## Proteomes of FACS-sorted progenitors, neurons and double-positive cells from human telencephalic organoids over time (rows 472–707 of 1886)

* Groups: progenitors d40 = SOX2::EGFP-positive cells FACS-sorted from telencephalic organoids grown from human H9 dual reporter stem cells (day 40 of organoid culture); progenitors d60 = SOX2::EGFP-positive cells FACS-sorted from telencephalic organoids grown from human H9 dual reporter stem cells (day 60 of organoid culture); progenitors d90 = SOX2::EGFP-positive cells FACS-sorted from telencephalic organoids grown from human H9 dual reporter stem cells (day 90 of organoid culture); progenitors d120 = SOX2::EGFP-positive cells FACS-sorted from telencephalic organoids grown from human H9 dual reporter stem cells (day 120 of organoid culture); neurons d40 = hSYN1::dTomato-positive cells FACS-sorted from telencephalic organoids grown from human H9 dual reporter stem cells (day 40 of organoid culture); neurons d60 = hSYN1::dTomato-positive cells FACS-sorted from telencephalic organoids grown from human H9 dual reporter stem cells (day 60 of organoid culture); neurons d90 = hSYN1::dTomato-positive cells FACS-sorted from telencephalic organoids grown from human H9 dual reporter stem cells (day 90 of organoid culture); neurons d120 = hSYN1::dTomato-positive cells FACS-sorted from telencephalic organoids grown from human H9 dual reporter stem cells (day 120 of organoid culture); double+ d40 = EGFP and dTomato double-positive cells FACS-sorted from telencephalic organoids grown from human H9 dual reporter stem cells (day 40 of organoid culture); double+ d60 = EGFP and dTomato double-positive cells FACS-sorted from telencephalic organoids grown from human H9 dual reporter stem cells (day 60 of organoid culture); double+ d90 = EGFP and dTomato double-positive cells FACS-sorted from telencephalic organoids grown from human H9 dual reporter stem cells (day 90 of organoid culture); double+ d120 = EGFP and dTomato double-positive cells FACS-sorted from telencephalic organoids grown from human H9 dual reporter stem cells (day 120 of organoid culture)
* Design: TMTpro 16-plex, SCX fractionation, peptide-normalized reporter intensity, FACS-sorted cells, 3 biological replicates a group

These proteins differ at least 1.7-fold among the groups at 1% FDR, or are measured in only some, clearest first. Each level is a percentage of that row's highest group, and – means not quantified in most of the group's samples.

Gene	Description	progenitors d40	progenitors d60	progenitors d90	progenitors d120	neurons d40	neurons d60	neurons d90	neurons d120	double+ d40	double+ d60	double+ d90	double+ d120
YAP1	Transcriptional coactivator YAP1	100	59	54	48	25	26	28	31	37	38	44	48
NSG2	Neuronal vesicle trafficking-associated protein 2	19	29	25	38	100	81	77	53	84	55	43	51
PPP2R5A	Serine/threonine-protein phosphatase 2A 56 kDa regulatory subunit alpha isoform	83	67	75	75	34	52	57	53	44	58	87	100
SHMT1	Serine hydroxymethyltransferase, cytosolic	100	85	96	88	49	43	41	43	59	63	79	77
FAM120A	Constitutive coactivator of PPAR-gamma-like protein 1	59	72	89	100	46	55	58	64	52	64	87	100
POLE3	DNA polymerase epsilon subunit 3	100	97	78	71	52	63	55	42	61	66	58	53
TRIM46	Tripartite motif-containing protein 46	45	46	48	51	88	91	100	91	73	67	70	68
AKAP9	A-kinase anchor protein 9	49	48	50	48	100	84	76	65	83	65	57	52
TANC2	Protein TANC2	42	42	49	50	90	100	80	74	74	64	57	63
CENPU	Centromere protein U	100	89	90	100	41	39	42	34	47	56	76	74
CRABP2	Cellular retinoic acid-binding protein 2	100	28	26	20	39	17	17	43	49	22	21	20
TRIM56	E3 ubiquitin-protein ligase TRIM56	100	65	86	61	39	35	34	45	47	55	83	61
HSD17B11	Estradiol 17-beta-dehydrogenase 11	55	51	77	97	46	56	82	98	51	60	81	100
ISYNA1	Inositol-3-phosphate synthase 1	100	81	77	49	59	52	49	53	57	60	58	46
GLS	Glutaminase kidney isoform, mitochondrial	41	40	42	40	87	100	99	74	65	65	50	43
FKBP10	Peptidyl-prolyl cis-trans isomerase FKBP10	100	82	70	78	38	35	35	48	59	56	59	64
ETV6	Transcription factor ETV6	85	100	89	91	40	41	43	49	56	63	74	75
ANK3	Ankyrin-3	40	39	40	37	100	56	36	33	80	44	40	39
TTC9	Tetratricopeptide repeat protein 9A	43	38	53	51	70	72	91	100	60	53	69	62
SS18L1	Calcium-responsive transactivator	38	48	50	55	100	75	75	75	69	60	56	56
BASP1	Brain acid soluble protein 1	42	54	52	52	69	58	73	100	56	61	64	71
CD63	CD63 antigen	55	40	53	52	37	33	39	57	42	53	100	90
MTFR1	Mitochondrial fission regulator 1	100	72	78	85	32	43	53	50	47	67	78	76
FTH1	Ferritin heavy chain	38	48	61	70	51	61	94	100	46	59	76	95
CDK2	Cyclin-dependent kinase 2	100	92	81	87	37	35	38	41	60	63	64	62
SCARB2	Lysosome membrane protein 2	48	55	71	72	67	79	83	100	64	76	91	100
ITGB1	Integrin beta-1	84	89	90	100	41	38	44	59	58	66	76	85
PLS3	Plastin-3	100	23	29	43	21	19	20	26	31	23	52	69
SLC44A2	Choline transporter-like protein 2	61	53	70	77	47	43	51	68	50	54	100	98
PKN2	Serine/threonine-protein kinase N2	100	100	96	88	53	46	45	51	67	67	80	82
NOVA1	RNA-binding protein Nova-1	38	38	36	42	100	47	44	47	63	40	39	46
ETFRF1	Electron transfer flavoprotein regulatory factor 1	37	50	37	48	57	100	83	53	48	53	54	61
AGAP3	Arf-GAP with GTPase, ANK repeat and PH domain-containing protein 3	47	53	58	61	91	100	93	93	78	84	67	66
AUTS2	Autism susceptibility gene 2 protein	39	51	52	47	65	100	68	75	66	69	53	44
PPP2R5B	Serine/threonine-protein phosphatase 2A 56 kDa regulatory subunit beta isoform	45	41	54	50	91	100	87	87	81	76	71	65
S100A13	Protein S100-A13	100	60	68	45	23	24	28	43	35	40	42	38
YBX2	Y-box-binding protein 2	40	30	40	34	66	37	62	100	50	35	46	40
PPP3CB	Serine/threonine-protein phosphatase 2B catalytic subunit beta isoform	45	43	45	46	76	84	100	85	61	62	61	66
GDAP1	Ganglioside-induced differentiation-associated protein 1	37	42	37	41	100	95	78	80	67	67	46	44
PDE4DIP	Myomegalin	44	42	46	46	100	87	88	68	79	66	62	55
SH3PXD2A	SH3 and PX domain-containing protein 2A	40	57	62	54	56	64	66	100	47	64	65	62
VAMP4	Vesicle-associated membrane protein 4	33	62	60	57	95	100	78	76	84	76	56	60
RPS6KA1	Ribosomal protein S6 kinase alpha-1	100	77	61	51	61	60	49	48	67	69	58	52
NCDN	Neurochondrin	48	47	49	50	100	100	91	77	80	68	63	59
RRM2	Ribonucleoside-diphosphate reductase subunit M2	100	81	88	90	35	41	46	35	42	51	86	74
TP53BP1	TP53-binding protein 1	64	51	50	48	100	78	67	66	84	62	55	54
KIDINS220	Kinase D-interacting substrate of 220 kDa	49	43	48	48	83	100	66	55	70	70	55	55
PAK3	Serine/threonine-protein kinase PAK 3	41	48	59	80	100	79	82	88	81	70	70	84
ATP5MK	ATP synthase F(0) complex subunit k, mitochondrial	43	61	45	46	76	100	61	54	62	68	48	47
PLIN2	Perilipin-2	46	45	100	87	31	72	66	72	27	46	83	74
PDK1	[Pyruvate dehydrogenase (acetyl-transferring)] kinase isozyme 1, mitochondrial	47	47	53	40	55	36	67	100	52	40	49	44
PDZRN3	E3 ubiquitin-protein ligase PDZRN3	23	24	46	49	26	23	21	22	28	27	100	98
IGFBP5	Insulin-like growth factor-binding protein 5	42	37	49	54	39	100	65	53	33	49	49	52
HSDL2	Hydroxysteroid dehydrogenase-like protein 2	85	80	79	84	41	49	47	45	55	66	89	100
IRGQ	Immunity-related GTPase family Q protein	50	49	51	49	100	92	100	83	83	73	71	62
PARVA	Alpha-parvin	100	84	75	69	41	45	50	55	58	64	76	72
TCF4	Transcription factor 4	39	55	65	61	38	57	90	100	45	71	61	58
DHRS7	Dehydrogenase/reductase SDR family member 7	77	68	78	83	56	43	55	71	59	66	100	99
DLGAP5	Disks large-associated protein 5	100	71	79	69	22	25	21	19	40	45	66	50
NDUFB3	NADH dehydrogenase [ubiquinone] 1 beta subcomplex subunit 3	44	62	43	48	73	100	63	53	61	74	48	47
DLG4	Disks large homolog 4	41	41	48	48	88	93	86	100	79	70	57	47
NACAD	NAC-alpha domain-containing protein 1	45	45	46	42	100	82	82	65	75	67	60	53
RIOX2	Ribosomal oxygenase 2	100	92	77	58	34	28	45	50	39	42	60	57
INF2	Inverted formin-2	72	77	94	100	43	86	72	78	52	83	98	100
PGM1	Phosphoglucomutase-1	100	88	91	81	42	46	46	59	54	66	77	83
PALS1	Protein PALS1	98	100	75	69	35	35	38	40	52	60	67	71
NAP1L5	Nucleosome assembly protein 1-like 5	43	60	54	54	95	100	70	56	70	71	62	63
EPB41L2	Band 4.1-like protein 2	72	72	79	77	31	32	35	100	39	49	63	68
NCAPG2	Condensin-2 complex subunit G2	74	78	86	100	42	38	34	39	51	56	59	59
DNAAF5	Dynein axonemal assembly factor 5	100	54	56	54	36	40	43	41	45	50	61	58
TONSL	Tonsoku-like protein	88	100	89	76	32	31	34	34	50	56	62	57
FUBP3	Far upstream element-binding protein 3	88	100	85	88	60	54	47	52	66	68	79	81
MAPK8	Mitogen-activated protein kinase 8	45	48	50	48	100	90	90	100	92	73	62	55
KRT8	Keratin, type II cytoskeletal 8	100	34	43	20	23	16	21	29	24	16	18	17
ELAVL2	ELAV-like protein 2	38	47	57	45	79	57	79	100	80	67	64	49
NT5DC1	5'-nucleotidase domain-containing protein 1	100	68	62	37	38	34	41	30	44	43	52	34
LACTB	Serine beta-lactamase-like protein LACTB, mitochondrial	71	84	51	44	75	100	75	61	73	83	56	50
YWHAH	14-3-3 protein eta	45	54	56	54	100	94	82	82	73	69	64	65
JPT2	Jupiter microtubule associated homolog 2	100	99	96	98	71	55	48	54	78	77	77	75
FAM107B	Protein FAM107B	48	42	58	65	62	66	83	100	61	55	64	69
PHYHIPL	Phytanoyl-CoA hydroxylase-interacting protein-like	31	46	66	99	87	45	44	73	61	47	76	100
STON1	Stonin-1	98	100	89	65	35	47	41	42	55	69	66	59
HIRIP3	HIRA-interacting protein 3	63	72	85	100	43	43	48	46	44	53	63	64
AS3MT	Arsenite methyltransferase	94	90	94	100	50	52	53	58	66	68	74	82
FADS2	Acyl-CoA 6-desaturase	100	86	64	53	70	65	56	40	81	76	60	54
OPTN	Optineurin	48	54	59	64	100	91	85	90	85	75	86	93
GNG2	Guanine nucleotide-binding protein G(I)/G(S)/G(O) subunit gamma-2	30	34	40	48	83	65	81	100	70	52	51	76
PTPN1	Tyrosine-protein phosphatase non-receptor type 1	50	53	52	50	100	92	82	67	81	78	61	52
RFTN1	Raftlin	26	24	32	77	50	26	26	56	35	26	46	100
HAUS8	HAUS augmin-like complex subunit 8	89	100	85	90	50	45	41	45	61	68	76	83
RNASEH2B	Ribonuclease H2 subunit B	75	75	80	100	27	45	44	42	38	62	71	67
STXBP6	Syntaxin-binding protein 6	63	100	83	54	31	32	29	31	30	52	77	52
BZW2	eIF5-mimic protein 1	64	45	49	41	100	90	87	64	95	75	60	48
NDUFS3	NADH dehydrogenase [ubiquinone] iron-sulfur protein 3, mitochondrial	48	65	58	61	80	100	86	70	72	86	65	61
DICER1	Endoribonuclease Dicer	72	51	42	40	100	73	66	51	83	56	46	45
TRIM5	Tripartite motif-containing protein 5	100	80	81	85	37	44	45	52	53	68	85	88
AK1	Adenylate kinase isoenzyme 1	45	48	46	51	87	94	89	100	60	66	58	60
ATP9A	Probable phospholipid-transporting ATPase IIA	50	46	54	55	100	71	81	91	83	70	66	67
ATP6V0D1	V-type proton ATPase subunit d 1	44	59	62	62	99	100	89	89	85	86	80	83
TP53BP2	Apoptosis-stimulating of p53 protein 2	100	67	73	70	45	37	43	47	65	52	62	68
CNN3	Calponin-3	100	83	86	83	48	47	56	66	66	66	87	91
REEP2	Receptor expression-enhancing protein 2	30	43	35	44	100	89	70	63	62	70	52	57
PTGR3	Prostaglandin reductase 3	100	83	85	80	71	44	46	51	70	67	88	89
APBA1	Amyloid-beta A4 precursor protein-binding family A member 1	34	37	48	55	100	80	80	69	76	54	62	69
TUBB3	Tubulin beta-3 chain	36	47	38	50	100	77	60	68	87	66	53	56
HAUS1	HAUS augmin-like complex subunit 1	100	97	88	94	49	47	47	53	67	72	82	85
KALRN	Kalirin	43	53	58	60	100	73	76	96	93	67	75	75
GUK1	Guanylate kinase	51	49	64	75	72	81	93	100	61	64	77	90
STAT3	Signal transducer and activator of transcription 3	55	55	79	90	42	46	44	51	48	50	82	100
PRKACB	cAMP-dependent protein kinase catalytic subunit beta	41	43	48	43	97	100	74	70	69	55	51	55
ITGAV	Integrin alpha-V	66	68	80	85	37	47	47	53	48	61	87	100
GOT2	Aspartate aminotransferase, mitochondrial	69	74	57	49	88	100	96	86	77	83	62	55
AP3B1	AP-3 complex subunit beta-1	100	73	79	82	48	47	47	57	64	64	85	84
IPO8	Importin-8	100	80	73	70	47	54	51	44	56	61	67	69
GM2A	Ganglioside GM2 activator	56	49	59	50	44	45	69	77	46	51	100	99
POLE	DNA polymerase epsilon catalytic subunit A	100	97	77	79	44	40	35	36	58	55	57	57
DOP1B	Protein DOP1B	42	59	69	55	59	83	88	69	66	100	72	57
PROX1	Prospero homeobox protein 1	31	29	39	63	30	29	29	32	38	32	57	100
KBTBD6	Kelch repeat and BTB domain-containing protein 6	39	29	33	29	52	47	60	100	38	42	42	37
STMN1	Stathmin	45	49	59	68	85	87	91	100	81	80	75	79
SEPTIN8	Septin-8	64	65	65	88	53	50	41	56	61	59	60	100
PLXNC1	Plexin-C1	46	40	50	100	49	29	31	48	46	38	63	84
CLIP2	CAP-Gly domain-containing linker protein 2	54	51	67	83	87	76	77	90	77	66	83	100
TFAP2C	Transcription factor AP-2 gamma	45	100	79	64	44	23	27	38	33	45	60	48
SERPINH1	Serpin H1	100	79	91	83	43	33	38	66	56	59	79	69
GRIA3	Glutamate receptor 3	36	37	50	50	57	94	84	100	56	72	55	51
ATL1	Atlastin-1	50	50	52	52	96	100	91	95	87	75	66	66
BCAT1	Branched-chain-amino-acid aminotransferase, cytosolic	100	41	49	38	98	55	53	51	96	45	50	39
AKAP12	A-kinase anchor protein 12	76	65	100	86	32	40	39	41	38	50	78	70
FAM117B	Protein FAM117B	47	42	49	46	77	78	100	100	67	63	59	57
TSPAN7	Tetraspanin-7	48	37	54	60	66	70	79	76	52	67	98	100
FLOT2	Flotillin-2	67	69	73	76	53	59	67	100	56	71	90	100
TMSB10	Thymosin beta-10	45	43	52	57	95	100	100	97	78	70	70	78
TRIP6	Thyroid receptor-interacting protein 6	90	97	87	100	37	48	37	49	54	61	82	83
NENF	Neudesin	86	89	100	94	40	65	72	76	53	74	88	92
CNP	2',3'-cyclic-nucleotide 3'-phosphodiesterase	62	71	76	97	52	47	48	60	58	63	77	100
ZNF219	Zinc finger protein 219	100	98	78	86	54	49	48	57	67	72	65	70
DHCR7	7-dehydrocholesterol reductase	100	62	57	36	59	75	67	33	60	74	62	40
CPNE3	Copine-3	55	100	67	57	40	53	51	54	48	72	67	58
EML1	Echinoderm microtubule-associated protein-like 1	76	58	67	46	47	100	89	70	45	67	48	40
CD99	CD99 antigen	100	82	78	63	38	32	32	51	47	55	85	88
MAGED2	Melanoma-associated antigen D2	100	83	79	77	54	45	53	55	68	66	76	74
NDUFA5	NADH dehydrogenase [ubiquinone] 1 alpha subcomplex subunit 5	49	64	54	52	79	100	77	70	64	78	59	51
GCA	Grancalcin	58	100	91	97	45	55	51	55	55	73	84	84
STXBP3	Syntaxin-binding protein 3	100	85	87	87	52	50	49	62	63	71	83	92
NEFL	Neurofilament light polypeptide	41	44	44	46	96	55	72	100	52	45	54	73
RANBP6	Ran-binding protein 6	51	59	62	63	93	100	100	95	82	85	71	69
EYA3	Protein phosphatase EYA3	100	48	61	52	28	32	42	30	35	39	54	44
MYT1L	Myelin transcription factor 1-like protein	35	47	40	44	100	86	89	85	77	68	54	52
MAPRE2	Microtubule-associated protein RP/EB family member 2	49	61	57	60	100	92	76	79	76	72	66	70
SEMA5B	Semaphorin-5B	83	96	68	68	42	30	35	29	48	50	100	82
DPP6	A-type potassium channel modulatory protein DPP6	32	33	35	38	56	49	100	63	50	44	62	74
TSC22D3	TSC22 domain family protein 3	29	32	34	36	100	60	35	37	84	43	41	61
RAB39B	Ras-related protein Rab-39B	54	49	48	44	74	77	100	84	62	61	68	63
HAUS6	HAUS augmin-like complex subunit 6	82	100	76	83	39	45	44	45	53	56	64	70
TUBB6	Tubulin beta-6 chain	36	72	88	100	38	37	38	54	42	55	76	82
ACO2	Aconitate hydratase, mitochondrial	53	64	62	65	86	100	94	98	73	82	73	76
CROT	Peroxisomal carnitine O-octanoyltransferase	93	62	78	74	40	42	44	53	54	57	94	100
STMN3	Stathmin-3	47	58	65	60	100	92	98	90	88	82	79	73
FERMT2	Fermitin family homolog 2	50	72	78	89	43	45	48	66	50	63	78	100
NFKB2	Nuclear factor NF-kappa-B p100 subunit	100	92	89	85	39	51	55	54	57	66	84	78
FAM114A1	Protein NOXP20	92	90	94	88	30	42	43	62	36	68	100	88
GXYLT1	Glucoside xylosyltransferase 1	84	100	83	73	43	48	37	40	56	67	65	59
KNTC1	Kinetochore-associated protein 1	100	79	75	84	46	45	44	39	56	58	55	59
CORO1A	Coronin-1A	49	50	51	58	91	100	88	75	79	67	62	61
NDRG2	Protein NDRG2	49	68	71	83	44	53	58	65	49	60	82	100
NR2E1	Nuclear receptor subfamily 2 group E member 1	100	99	94	62	38	44	41	41	47	62	74	56
RIF1	Telomere-associated protein RIF1	100	100	90	89	43	52	48	55	51	60	67	70
PPP3CA	Protein phosphatase 3 catalytic subunit alpha	49	48	49	47	95	100	74	58	90	57	52	54
BAZ1A	Bromodomain adjacent to zinc finger domain protein 1A	100	97	85	86	52	54	51	48	68	68	64	66
ZC3HAV1L	Zinc finger CCCH-type antiviral protein 1-like	100	78	61	49	48	44	38	41	66	55	54	50
JAM2	Junctional adhesion molecule B	100	86	85	91	39	40	48	53	54	57	78	92
ATP6V1E1	V-type proton ATPase subunit E 1	51	59	61	61	87	100	88	81	77	77	73	71
GNG12	Guanine nucleotide-binding protein G(I)/G(S)/G(O) subunit gamma-12	72	60	66	64	37	36	45	53	39	47	91	100
TAP1	Antigen peptide transporter 1	20	32	61	79	23	24	23	29	28	39	57	100
GULP1	PTB domain-containing engulfment adapter protein 1	100	96	80	78	45	43	39	44	59	63	71	81
ATP6V0A1	V-type proton ATPase 116 kDa subunit a 1	54	54	60	62	91	99	100	93	85	83	80	79
SAAL1	Protein SAAL1	100	93	85	82	60	62	58	52	70	69	66	63
CDK5	Cyclin-dependent kinase 5	50	51	56	61	100	89	88	85	78	73	68	67
TOMM70	Mitochondrial import receptor subunit TOM70	53	58	54	58	86	100	94	93	68	72	62	66
PLA2G15	Lysosomal phospholipase A and acyltransferase	43	47	51	53	83	91	93	100	75	68	67	72
LLGL1	Lethal(2) giant larvae protein homolog 1	100	85	72	68	52	48	47	49	69	68	71	73
HMGB2	High mobility group protein B2	51	71	80	100	49	42	47	56	51	53	60	76
SLC25A11	Mitochondrial 2-oxoglutarate/malate carrier protein	53	53	56	60	73	94	100	94	66	72	68	69
PTGES	Prostaglandin E synthase	71	45	48	33	43	88	100	73	51	67	63	36
IDH3G	Isocitrate dehydrogenase [NAD] subunit gamma, mitochondrial	45	54	60	62	82	100	90	99	63	76	67	75
NDUFA7	NADH dehydrogenase [ubiquinone] 1 alpha subcomplex subunit 7	45	64	51	52	77	100	72	60	64	76	54	53
PSAP	Prosaposin	47	58	60	66	75	75	75	95	63	71	90	100
MSH6	DNA mismatch repair protein Msh6	100	91	77	70	50	56	53	53	57	65	58	55
ACSS1	Acetyl-coenzyme A synthetase 2-like, mitochondrial	73	100	75	66	40	53	48	37	45	84	79	70
CYP20A1	Cytochrome P450 20A1	92	100	92	100	62	48	50	60	78	79	83	89
SOAT1	Sterol O-acyltransferase 1	45	100	61	57	36	37	33	26	44	58	60	59
CPE	Carboxypeptidase E	45	46	57	51	92	95	79	100	83	85	77	60
ASPH	Aspartyl/asparaginyl beta-hydroxylase	74	100	100	87	50	45	50	63	54	74	85	76
SNCG	Gamma-synuclein	100	81	35	32	79	79	35	30	56	63	33	29
CIP2A	Protein CIP2A	100	78	90	84	44	45	42	45	57	63	71	72
TARBP2	RISC-loading complex subunit TARBP2	59	49	46	41	100	69	66	48	81	55	44	45
MRC2	C-type mannose receptor 2	67	81	76	69	36	33	35	39	44	66	100	69
PARD3	Partitioning defective 3 homolog	100	76	79	63	47	43	36	37	63	53	61	60
PAICS	Bifunctional phosphoribosylaminoimidazole carboxylase/phosphoribosylaminoimidazole succinocarboxamide synthetase	100	86	79	81	54	53	51	50	73	67	76	74
PTMS	Parathymosin	46	55	57	55	79	89	90	100	64	67	58	58
PAG1	Phosphoprotein associated with glycosphingolipid-enriched microdomains 1	31	50	55	48	29	33	48	100	30	49	59	56
COA5	Cytochrome c oxidase assembly factor 5	35	52	33	33	40	100	40	29	35	59	29	30
SDCBP	Syntenin-1	65	67	75	78	42	53	61	100	52	68	83	85
SUCLG2	Succinate--CoA ligase [GDP-forming] subunit beta, mitochondrial	92	100	84	94	50	52	45	54	60	78	75	91
PPFIA2	Liprin-alpha-2	46	47	51	46	100	72	87	85	76	58	62	60
MARK1	Serine/threonine-protein kinase MARK1	49	53	65	59	92	77	100	98	87	86	76	68
EMX1	Homeobox protein EMX1	79	100	61	37	57	69	75	52	65	80	60	34
TP53I11	Tumor protein p53-inducible protein 11	44	36	35	36	59	100	69	40	61	61	47	43
SYNM	Synemin	53	38	81	79	28	25	30	35	31	34	100	81
HK2	Hexokinase-2	100	73	68	49	77	42	55	65	78	47	48	41
PIP4K2B	Phosphatidylinositol 5-phosphate 4-kinase type-2 beta	50	52	54	61	82	80	86	100	68	60	65	73
FASN	Fatty acid synthase	100	94	71	60	72	72	57	48	93	80	68	59
SYP	Synaptophysin	35	35	41	36	88	100	84	82	70	72	62	56
HSPA12A	Heat shock 70 kDa protein 12A	29	35	44	48	100	51	55	75	59	46	49	57
KBTBD11	Kelch repeat and BTB domain-containing protein 11	47	62	70	63	86	100	94	88	68	85	73	69
SRSF12	Serine/arginine-rich splicing factor 12	61	64	60	55	100	85	64	46	67	58	57	51
FXR2	RNA-binding protein FXR2	48	63	69	71	88	88	95	100	88	89	75	72
CMBL	Carboxymethylenebutenolidase homolog	100	89	62	48	44	55	56	45	57	73	60	54
OXCT1	Succinyl-CoA:3-ketoacid coenzyme A transferase 1, mitochondrial	48	64	54	60	77	100	82	71	61	73	63	62
CARMIL1	F-actin-uncapping protein LRRC16A	87	100	66	66	44	52	42	38	64	77	78	80
NDUFS7	NADH dehydrogenase [ubiquinone] iron-sulfur protein 7, mitochondrial	39	62	43	46	80	100	77	61	60	73	50	46
THRA	Thyroid hormone receptor alpha	41	45	57	56	76	100	91	91	75	76	62	64
HDHD3	Haloacid dehalogenase-like hydrolase domain-containing protein 3	50	51	54	48	72	100	98	81	67	67	60	57
TTYH3	Protein tweety homolog 3	29	29	41	41	35	36	45	44	36	46	100	84
SHB	SH2 domain-containing adapter protein B	33	42	43	44	62	84	91	100	68	78	59	46
SCRT1	Transcriptional repressor scratch 1	36	45	48	63	100	97	96	86	95	86	80	70
LETM1	Mitochondrial proton/calcium exchanger protein	61	61	50	50	71	85	100	88	63	69	65	62
CLTB	Clathrin light chain B	36	46	49	56	100	83	68	83	67	60	56	62
CBS	Cystathionine beta-synthase-like protein	54	66	54	44	49	100	76	45	51	81	52	37
OPA1	Dynamin-like GTPase OPA1, mitochondrial	53	59	56	57	85	100	92	88	69	73	65	66
ATM	Serine-protein kinase ATM	97	100	99	100	62	60	53	58	81	77	81	84
KCTD1	BTB/POZ domain-containing protein KCTD1	75	83	100	90	80	40	48	63	63	55	78	77
MCMBP	Mini-chromosome maintenance complex-binding protein	100	88	90	91	50	48	55	51	55	67	71	68
ATP5IF1	ATPase inhibitor, mitochondrial	25	60	41	37	74	100	55	49	59	70	43	37
GBA2	Non-lysosomal glucosylceramidase	50	57	65	67	87	87	89	100	74	79	77	80